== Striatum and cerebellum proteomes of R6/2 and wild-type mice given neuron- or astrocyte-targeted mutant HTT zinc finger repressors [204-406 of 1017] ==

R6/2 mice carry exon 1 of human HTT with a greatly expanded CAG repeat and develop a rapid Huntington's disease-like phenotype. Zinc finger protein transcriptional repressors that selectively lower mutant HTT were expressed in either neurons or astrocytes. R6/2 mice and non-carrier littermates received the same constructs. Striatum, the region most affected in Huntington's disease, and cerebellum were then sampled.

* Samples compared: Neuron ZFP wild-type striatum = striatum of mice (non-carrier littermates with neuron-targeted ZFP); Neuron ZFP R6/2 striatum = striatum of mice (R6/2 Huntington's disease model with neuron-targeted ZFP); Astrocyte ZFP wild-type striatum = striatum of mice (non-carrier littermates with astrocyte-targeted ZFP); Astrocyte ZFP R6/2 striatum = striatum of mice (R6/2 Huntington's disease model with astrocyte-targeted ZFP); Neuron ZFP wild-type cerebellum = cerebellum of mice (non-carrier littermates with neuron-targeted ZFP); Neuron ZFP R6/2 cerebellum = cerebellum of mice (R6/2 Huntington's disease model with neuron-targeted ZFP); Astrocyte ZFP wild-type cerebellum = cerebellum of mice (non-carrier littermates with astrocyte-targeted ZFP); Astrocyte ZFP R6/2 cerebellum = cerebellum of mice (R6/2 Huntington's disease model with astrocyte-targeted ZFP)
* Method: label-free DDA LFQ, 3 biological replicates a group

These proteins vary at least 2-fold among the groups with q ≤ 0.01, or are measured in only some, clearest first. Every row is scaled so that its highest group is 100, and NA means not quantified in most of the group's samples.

gene,description,Neuron ZFP wild-type striatum,Neuron ZFP R6/2 striatum,Astrocyte ZFP wild-type striatum,Astrocyte ZFP R6/2 striatum,Neuron ZFP wild-type cerebellum,Neuron ZFP R6/2 cerebellum,Astrocyte ZFP wild-type cerebellum,Astrocyte ZFP R6/2 cerebellum
Dclk1,Serine/threonine-protein kinase DCLK1,62,100,84,72,41,24,35,41
Prxl2a,Peroxiredoxin-like 2A,NA,14,14,NA,100,60,70,74
Tmsb10,Thymosin beta-10,100,40,93,52,NA,81,28,NA
Alb,Albumin,43,50,34,44,64,85,71,100
Cend1,Cell cycle exit and neuronal differentiation protein 1,46,60,84,100,16,69,32,43
Lxn,Latexin,NA,21,30,42,80,100,57,89
Cenpv,Centromere protein V,17,39,36,42,67,68,37,100
Efhd2,EF-hand domain-containing protein D2,100,53,99,24,31,60,42,16
Atp2a3,Sarcoplasmic/endoplasmic reticulum calcium ATPase 3,NA,NA,NA,NA,100,56,46,12
Lmna,Prelamin-A/C,33,29,16,20,51,100,48,70
Ass1,Argininosuccinate synthase,93,92,100,91,25,47,41,51
Sfxn3,Sideroflexin-3,67,76,100,83,36,34,29,37
Arhgap26,Rho GTPase-activating protein 26,NA,NA,12,NA,100,18,54,14
Vps35,Vacuolar protein sorting-associated protein 35,24,67,77,70,68,100,68,86
Rapgef2,Rap guanine nucleotide exchange factor 2,83,100,86,75,NA,NA,NA,19
Pde2a,"cGMP-dependent 3',5'-cyclic phosphodiesterase",32,41,100,29,NA,NA,NA,NA
Hp1bp3,Heterochromatin protein 1-binding protein 3,28,49,36,50,52,83,49,100
Atp5f1d,"ATP synthase F(1) complex subunit delta, mitochondrial",24,60,61,45,93,100,68,97
Mcu,"Calcium uniporter protein, mitochondrial",21,51,52,42,100,60,47,45
Smarca2,SWI/SNF-related matrix-associated actin-dependent regulator of chromatin subfamily A member 2,NA,15,NA,NA,69,100,67,93
Fabp5,Fatty acid-binding protein 5,100,49,53,23,23,21,57,40
Adcy5,Adenylate cyclase type 5,51,37,100,18,NA,NA,NA,NA
Ncdn,Neurochondrin,36,59,100,76,37,33,50,47
Cplx1,Complexin-1,62,34,47,19,68,100,52,97
Rpl36,Large ribosomal subunit protein eL36,37,52,27,39,77,84,57,100
Atp2b2,Plasma membrane calcium-transporting ATPase 2,47,48,56,34,91,100,52,58
Cntn2,Contactin-2,53,23,28,21,65,81,71,100
Psmd5,26S proteasome non-ATPase regulatory subunit 5,20,81,25,29,100,77,83,99
Mapt,Microtubule-associated protein tau,95,75,90,100,35,77,47,55
Hnrnpu,Heterogeneous nuclear ribonucleoprotein U,38,40,36,42,66,100,59,88
Anxa5,Annexin A5,30,36,32,39,82,87,89,100
Ndrg2,Protein NDRG2,39,30,36,38,100,64,91,70
Rpl31,Large ribosomal subunit protein eL31,27,30,32,29,66,100,39,87
Rhob,Rho-related GTP-binding protein RhoB,100,96,81,71,29,36,40,35
Slc12a5,Solute carrier family 12 member 5,31,44,47,41,74,100,61,53
Gaa,Lysosomal alpha-glucosidase,NA,41,NA,100,9,34,24,89
Acsl6,Long-chain-fatty-acid--CoA ligase 6,20,51,64,22,100,78,85,70
Camk2d,Calcium/calmodulin-dependent protein kinase type II subunit delta,38,34,35,47,100,100,65,97
Rps25,Small ribosomal subunit protein eS25,17,28,22,20,51,100,38,52
Ehd1,EH domain-containing protein 1,33,39,42,39,81,80,100,97
Asah1,Acid ceramidase,NA,27,11,31,34,28,52,100
Rps11,Small ribosomal subunit protein uS17,52,40,38,42,79,100,33,99
Stmn1,Stathmin,97,65,100,79,30,33,56,26
Ppp2r2a,Serine/threonine-protein phosphatase 2A 55 kDa regulatory subunit B alpha isoform,74,58,100,51,40,19,25,34
Bcat1,"Branched-chain-amino-acid aminotransferase, cytosolic",24,31,39,36,58,60,100,80
Acadvl,"Very long-chain specific acyl-CoA dehydrogenase, mitochondrial",NA,15,NA,NA,44,65,50,100
Ndufs3,"NADH dehydrogenase [ubiquinone] iron-sulfur protein 3, mitochondrial",22,57,73,63,88,58,100,56
Cdh13,Cadherin-13,85,100,98,90,18,NA,35,22
Pip4k2a,Phosphatidylinositol 5-phosphate 4-kinase type-2 alpha,95,76,100,79,24,44,86,42
Stx1b,Syntaxin-1B,37,58,58,51,97,100,78,99
Chd4,Chromodomain-helicase-DNA-binding protein 4,NA,NA,NA,NA,49,100,26,94
Slc1a2,Excitatory amino acid transporter 2,47,43,100,67,52,39,35,41
Pde10a,"cAMP and cAMP-inhibited cGMP 3',5'-cyclic phosphodiesterase 10A",46,15,100,NA,NA,NA,NA,NA
Prkcd,Protein kinase C delta type,100,33,38,NA,24,NA,11,NA
Dpysl3,Dihydropyrimidinase-related protein 3,100,81,70,84,37,39,49,35
Tnik,Traf2 and NCK-interacting protein kinase,100,68,100,72,NA,42,22,NA
Tln1,Talin-1,41,37,8,NA,37,16,100,50
Cotl1,Coactosin-like protein,46,23,44,34,90,100,86,68
Ubxn6,UBX domain-containing protein 6,58,56,100,61,34,16,37,26
Mark2,Serine/threonine-protein kinase MARK2,42,66,100,53,20,NA,12,NA
Syngr3,Synaptogyrin-3,50,61,75,100,16,49,NA,50
Api5,Apoptosis inhibitor 5,23,36,16,23,82,72,54,100
Pgm1,Phosphoglucomutase-1,43,39,52,43,90,92,100,93
Celf2,CUGBP Elav-like family member 2,100,52,58,30,26,36,13,36
Prkce,Protein kinase C epsilon type,72,73,100,61,30,40,30,35
Snap25,Synaptosomal-associated protein 25,56,68,100,67,50,57,32,60
Abat,"4-aminobutyrate aminotransferase, mitochondrial",33,39,56,46,94,74,56,100
Ak4,"Adenylate kinase 4, mitochondrial",45,23,18,NA,100,68,89,44
Vdac3,Non-selective voltage-gated ion channel VDAC3,29,48,55,52,77,100,33,66
Gng3,Guanine nucleotide-binding protein G(I)/G(S)/G(O) subunit gamma-3,17,43,27,30,49,70,23,100
Vps29,Vacuolar protein sorting-associated protein 29,19,44,48,67,54,89,59,100
Cox7a2,"Cytochrome c oxidase subunit 7A2, mitochondrial",23,96,95,82,100,77,83,65
Ubtf,Nucleolar transcription factor 1,NA,NA,16,NA,100,59,52,49
Adgrl1,Adhesion G protein-coupled receptor L1,100,73,71,61,12,NA,NA,NA
Ddt,D-dopachrome decarboxylase,27,36,39,42,97,81,100,75
Ppp1r7,Protein phosphatase 1 regulatory subunit 7,100,57,60,46,21,30,25,29
Rps5,Small ribosomal subunit protein uS7,30,45,37,45,76,83,48,100
Elavl4,ELAV-like protein 4,NA,20,NA,23,69,75,100,64
Cacna2d1,Voltage-dependent calcium channel subunit alpha-2/delta-1,64,96,100,88,29,37,38,39
Napb,Beta-soluble NSF attachment protein,22,61,93,57,74,100,62,84
Mpp3,MAGUK p55 subfamily member 3,29,NA,12,NA,61,27,100,17
Atp6v1d,V-type proton ATPase subunit D,28,57,47,52,68,74,47,100
Tomm70,Mitochondrial import receptor subunit TOM70,100,82,99,80,41,44,40,45
Hadhb,"Trifunctional enzyme subunit beta, mitochondrial",44,81,31,66,76,90,100,97
Alcam,CD166 antigen,79,88,100,71,26,32,38,36
Stx1a,Syntaxin-1A,37,100,100,68,NA,NA,NA,NA
Aak1,AP2-associated protein kinase 1,100,76,96,97,40,59,43,41
Gpr158,Metabotropic glycine receptor,99,75,100,63,33,56,26,34
Ca8,Carbonic anhydrase-related protein,NA,NA,NA,NA,100,38,57,20
Ndufa9,"NADH dehydrogenase [ubiquinone] 1 alpha subcomplex subunit 9, mitochondrial",34,63,59,54,98,93,80,100
Plec,Plectin,92,64,69,30,83,53,100,66
Ca2,Carbonic anhydrase 2,39,37,77,36,100,52,94,67
S100b,Protein S100-B,16,12,16,30,68,100,97,75
Eno2,Gamma-enolase,100,59,85,39,70,42,69,55
Rplp2,Large ribosomal subunit protein P2,31,33,37,29,84,100,73,84
Mlf2,Myeloid leukemia factor 2,47,NA,100,NA,45,NA,13,NA
Syn1,Synapsin-1,84,87,100,84,39,55,41,50
Hmgb1,High mobility group protein B1,43,59,37,45,56,92,58,100
Rps27a,Ubiquitin-ribosomal protein eS31 fusion protein,36,52,50,62,72,100,51,94
Ccar2,Cell cycle and apoptosis regulator protein 2,85,56,20,45,70,70,100,92
Srsf1,Serine/arginine-rich splicing factor 1,56,33,35,NA,98,96,86,100
Cd82,CD82 antigen,100,98,87,84,NA,38,33,37
Cpne5,Copine-5,52,61,100,29,13,16,NA,NA
Ahcyl2,Putative adenosylhomocysteinase 3,22,23,30,46,80,81,92,100
Syp,Synaptophysin,31,100,85,90,43,77,34,54
Synpo,Synaptopodin,100,37,86,27,NA,NA,NA,NA
Prrt2,Proline-rich transmembrane protein 2,80,74,100,54,21,61,18,24
Ywhaz,14-3-3 protein zeta/delta,49,74,100,76,67,67,40,62
Slc4a10,Sodium-driven chloride bicarbonate exchanger,26,39,19,28,61,100,26,28
Ndufc2,NADH dehydrogenase [ubiquinone] 1 subunit C2,100,79,80,79,57,57,54,34
Atp2b4,Plasma membrane calcium-transporting ATPase 4,100,94,85,92,37,53,28,41
Myo6,Unconventional myosin-VI,59,NA,16,31,90,47,81,100
Tmod2,Tropomodulin-2,87,82,100,73,30,34,49,31
Flywch1,FLYWCH-type zinc finger-containing protein 1,NA,NA,NA,NA,70,100,29,84
Dstn,Destrin,22,30,39,34,59,47,42,100
Ankrd63,Ankyrin repeat domain-containing protein 63,72,33,100,17,NA,NA,NA,NA
Aars1,"Alanine--tRNA ligase, cytoplasmic",26,53,74,57,94,95,83,100
Atp5f1c,"ATP synthase F(1) complex subunit gamma, mitochondrial",31,58,62,52,93,88,57,100
Cox7a2l,"Cytochrome c oxidase subunit 7A2-like, mitochondrial",22,100,28,67,64,51,28,96
Cyb5r3,NADH-cytochrome b5 reductase 3,26,60,56,72,100,85,78,88
Septin6,Septin-6,69,100,78,91,37,33,44,48
Kcnab1,Voltage-gated potassium channel subunit beta-1,NA,29,100,35,NA,13,NA,24
Ppp1r9b,Neurabin-2,71,54,100,15,29,28,29,33
Cap1,Adenylyl cyclase-associated protein 1,89,81,100,64,47,39,38,56
Map6,Microtubule-associated protein 6,77,82,100,91,41,68,52,55
Hsp90aa1,Heat shock protein HSP 90-alpha,44,51,58,63,100,89,81,91
Alg2,"Alpha-1,3/1,6-mannosyltransferase ALG2",NA,37,46,23,48,100,37,74
Atp6v1b2,"V-type proton ATPase subunit B, brain isoform",86,91,85,100,51,43,68,46
Slc1a6,Excitatory amino acid transporter 4,NA,NA,NA,NA,96,100,57,16
Tst,Thiosulfate sulfurtransferase,41,31,31,42,88,55,100,73
Mapre3,Microtubule-associated protein RP/EB family member 3,100,74,67,89,35,58,51,40
Homer3,Homer protein homolog 3,NA,NA,NA,NA,100,52,96,28
Kcnc3,Voltage-gated potassium channel KCNC3,NA,NA,NA,NA,100,76,96,25
Dlg3,Disks large homolog 3,79,100,98,61,29,NA,23,NA
Ap3d1,AP-3 complex subunit delta-1,27,48,56,53,82,100,58,73
Sf3b1,Splicing factor 3B subunit 1,NA,14,NA,NA,44,90,30,100
Abi2,Abl interactor 2,100,89,83,86,27,NA,52,22
Slc25a46,Mitochondrial outer membrane protein SLC25A46,76,97,68,100,28,NA,29,NA
H1-1,Histone H1.1,NA,NA,NA,NA,31,100,20,89
Tubb2a,Tubulin beta-2A chain,84,84,74,100,39,43,44,51
Aldh7a1,Alpha-aminoadipic semialdehyde dehydrogenase,52,37,49,17,100,73,88,63
Slc2a3,"Solute carrier family 2, facilitated glucose transporter member 3",23,74,100,95,58,57,50,53
Bpnt1,"3'(2'),5'-bisphosphate nucleotidase 1",24,57,56,59,97,100,71,98
L1cam,Neural cell adhesion molecule L1,100,66,69,84,33,50,52,47
Ctnnd2,Catenin delta-2,66,61,100,96,38,30,38,38
Apex1,DNA repair nuclease/redox regulator APEX1,34,43,26,52,52,100,43,81
Ppfia3,Liprin-alpha-3,100,94,82,51,29,30,47,20
Pgrmc1,Membrane-associated progesterone receptor component 1,81,88,66,100,35,47,51,54
Hba,Hemoglobin subunit alpha,49,45,44,47,63,92,100,96
Fus,RNA-binding protein FUS,60,23,80,45,94,100,77,99
Nbea,Neurobeachin,100,88,68,86,26,30,32,32
Hspe1,"10 kDa heat shock protein, mitochondrial",100,77,58,63,50,63,64,38
Gnai1,Guanine nucleotide-binding protein G(i) subunit alpha-1,29,68,100,67,63,90,31,57
Ndufv2,"NADH dehydrogenase [ubiquinone] flavoprotein 2, mitochondrial",31,33,59,38,71,54,100,70
Mtch1,Mitochondrial carrier homolog 1,NA,99,61,100,21,42,47,34
Sri,Sorcin,NA,NA,26,54,88,77,100,60
Cfl2,Cofilin-2,42,18,27,NA,67,100,48,69
Ablim2,Actin-binding LIM protein 2,94,56,85,30,100,27,80,20
Lrrc7,Leucine-rich repeat-containing protein 7,100,67,71,25,NA,NA,NA,NA
Cand1,Cullin-associated NEDD8-dissociated protein 1,36,62,58,63,95,87,78,100
Prkca,Protein kinase C alpha type,100,45,86,46,17,NA,NA,NA
Eif1ax,"Eukaryotic translation initiation factor 1A, X-chromosomal",NA,NA,24,NA,55,100,43,70
Dars1,"Aspartate--tRNA ligase, cytoplasmic",NA,29,40,27,100,71,67,79
Necap1,Adaptin ear-binding coat-associated protein 1,98,67,76,100,46,41,51,35
Erlin2,Erlin-2,31,40,24,NA,100,87,39,65
Ociad2,OCIA domain-containing protein 2,94,94,100,86,21,NA,NA,NA
Hadha,"Trifunctional enzyme subunit alpha, mitochondrial",35,69,46,70,87,88,100,83
Dhx9,ATP-dependent RNA helicase A,42,47,36,53,89,100,68,96
Pa2g4,Proliferation-associated protein 2G4,35,58,26,31,65,100,74,81
Etfa,"Electron transfer flavoprotein subunit alpha, mitochondrial",67,40,42,35,86,80,100,83
Dgkz,Diacylglycerol kinase zeta,17,NA,NA,NA,100,47,81,28
Vdac2,Non-selective voltage-gated ion channel VDAC2,36,63,61,61,91,100,47,91
Igsf21,Immunoglobulin superfamily member 21,96,77,100,58,47,59,49,27
Phactr1,Phosphatase and actin regulator 1,67,66,100,32,NA,NA,NA,NA
Rims1,Regulating synaptic membrane exocytosis protein 1,65,61,97,26,100,30,66,39
Rab10,Ras-related protein Rab-10,30,79,94,80,96,100,67,93
Vsnl1,Visinin-like protein 1,36,52,67,48,100,56,83,62
Septin5,Septin-5,68,84,100,85,50,41,57,38
Rpl14,Large ribosomal subunit protein eL14,NA,32,37,83,82,68,43,100
Prdx2,Peroxiredoxin-2,40,45,66,51,81,71,100,63
Gsk3b,Glycogen synthase kinase-3 beta,78,85,86,100,42,56,39,52
Epb41l2,Band 4.1-like protein 2,72,71,100,92,37,48,45,55
Nmral1,NmrA-like family domain-containing protein 1,93,65,55,87,60,NA,100,24
Ahcyl1,S-adenosylhomocysteine hydrolase-like protein 1,42,48,48,46,96,86,100,91
Chtop,Chromatin target of PRMT1 protein,62,92,100,76,31,NA,36,NA
Prkacb,cAMP-dependent protein kinase catalytic subunit beta,28,100,84,90,48,57,38,53
Anp32a,Acidic leucine-rich nuclear phosphoprotein 32 family member A,63,55,30,43,61,73,100,69
Ywhae,14-3-3 protein epsilon,37,54,69,51,80,100,54,89
Rps27,Small ribosomal subunit protein eS27,40,62,55,77,73,96,41,100
Vamp2,Vesicle-associated membrane protein 2,88,72,94,75,45,71,29,100
Ndufb3,NADH dehydrogenase [ubiquinone] 1 beta subcomplex subunit 3,35,79,68,81,100,65,75,88
Bcas1,Breast carcinoma-amplified sequence 1 homolog,84,47,100,73,32,75,43,65
Baz1b,Tyrosine-protein kinase BAZ1B,NA,NA,NA,NA,72,100,14,99
Tf,Serotransferrin,56,40,36,40,63,66,100,81
Tubb4b,Tubulin beta-4B chain,75,89,86,100,38,54,56,56
Pdia4,Protein disulfide-isomerase A4,100,53,72,26,73,43,66,34
Hnrnpa3,Heterogeneous nuclear ribonucleoprotein A3,42,53,47,48,71,100,86,97
Sv2b,Synaptic vesicle glycoprotein 2B,53,71,100,56,56,94,32,57
Uso1,General vesicular transport factor p115,NA,23,62,NA,67,82,60,100
Rab11b/Rab11a,Ras-related protein Rab-11B,38,43,40,42,83,100,64,75
Dpysl5,Dihydropyrimidinase-related protein 5,99,93,92,100,42,48,63,50
Irgq,Immunity-related GTPase family Q protein,100,95,36,73,35,NA,35,NA
Atp5mf,"ATP synthase F(0) complex subunit f, mitochondrial",97,96,97,100,37,45,100,43